**Phosphorylation sites in human intestine before and during ischemia-reperfusion**

Segments of human intestine were sampled without ischemia and at three successive points of an ischemia-reperfusion sequence, numbered 0 to 2 by the depositors. Phosphopeptides were enriched on Ti(IV)-IMAC beads and quantified by label-free mass spectrometry. Intestinal ischemia-reperfusion injury damages the mucosa, and epithelial cells are lost or shed as blood flow returns.

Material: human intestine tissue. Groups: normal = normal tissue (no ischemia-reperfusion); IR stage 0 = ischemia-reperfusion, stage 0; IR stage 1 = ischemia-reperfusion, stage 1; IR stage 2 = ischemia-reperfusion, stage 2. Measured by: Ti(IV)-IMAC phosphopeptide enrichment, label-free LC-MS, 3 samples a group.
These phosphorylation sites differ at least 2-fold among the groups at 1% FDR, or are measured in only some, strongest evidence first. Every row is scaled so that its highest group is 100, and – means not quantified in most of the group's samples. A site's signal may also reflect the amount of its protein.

- Src substrate cortactin (CTTN S405) [Q14247] — normal = 27, IR stage 0 = 10, IR stage 1 = 100, IR stage 2 = 58
- Keratin, type I cytoskeletal 20 (KRT20 S13) [P35900] — normal = 15, IR stage 0 = 14, IR stage 1 = 100, IR stage 2 = 50
- LIM domain only protein 7 (LMO7 S706) [Q8WWI1] — normal = 100, IR stage 0 = 43, IR stage 1 = 16, IR stage 2 = 13
- Mitotic interactor and substrate of PLK1 (MISP S395) [Q8IVT2] — normal = 11, IR stage 0 = 49, IR stage 1 = 100, IR stage 2 = 53
- Small integral membrane protein 24 (SMIM24 S73) [O75264] — normal = 90, IR stage 0 = 100, IR stage 1 = 55, IR stage 2 = 21
- Src substrate cortactin (CTTN T401) [Q14247] — normal = 36, IR stage 0 = 20, IR stage 1 = 100, IR stage 2 = 57
- Na(+)/H(+) exchange regulatory cofactor NHE-RF1 (NHERF1 S291) [O14745] — normal = 100, IR stage 0 = 94, IR stage 1 = 35, IR stage 2 = 23
- Neuroblast differentiation-associated protein AHNAK (AHNAK S5763) [Q09666] — normal = 99, IR stage 0 = 19, IR stage 1 = 100, IR stage 2 = 79
- Lamina-associated polypeptide 2, isoforms beta/gamma (TMPO S159) [P42167] — normal = 100, IR stage 0 = 88, IR stage 1 = 28, IR stage 2 = 24
- Protein phosphatase 1 regulatory subunit 1B (PPP1R1B S102) [Q9UD71] — normal = 79, IR stage 0 = 21, IR stage 1 = 62, IR stage 2 = 100
- Protein NDRG2 (NDRG2 T330) [Q9UN36] — normal = 62, IR stage 0 = 23, IR stage 1 = 100, IR stage 2 = 88
- Protein NDRG2 (NDRG2 S332) [Q9UN36] — normal = 61, IR stage 0 = 25, IR stage 1 = 100, IR stage 2 = 97
- Neuroblast differentiation-associated protein AHNAK (AHNAK S5841) [Q09666] — normal = 95, IR stage 0 = 30, IR stage 1 = 70, IR stage 2 = 100
- Transforming acidic coiled-coil-containing protein 2 (TACC2 S2321) [O95359] — normal = 90, IR stage 0 = 30, IR stage 1 = 100, IR stage 2 = 63
- Cell surface A33 antigen (GPA33 S313) [Q99795] — normal = 90, IR stage 0 = 100, IR stage 1 = 36, IR stage 2 = 34
- PDZ and LIM domain protein 2 (PDLIM2 S129) [Q96JY6] — normal = 100, IR stage 0 = 43, IR stage 1 = 54, IR stage 2 = 29
- PDZ and LIM domain protein 2 (PDLIM2 S124) [Q96JY6] — normal = 100, IR stage 0 = 44, IR stage 1 = 58, IR stage 2 = 31
- Lamina-associated polypeptide 2, isoforms beta/gamma (TMPO T160) [P42167] — normal = 92, IR stage 0 = 100, IR stage 1 = 42, IR stage 2 = 43

Sites on epithelial brush-border and junction proteins, including NHERF1 S291, GPA33 S313, SMIM24 S73 and LMO7 S706, are lower at stages 1 and 2. Cortactin S405 and T401, MISP S395 and KRT20 S13 peak at stage 1. Site intensities were not adjusted for protein amount, so some falls may reflect loss of epithelium rather than changes in phosphorylation within cells.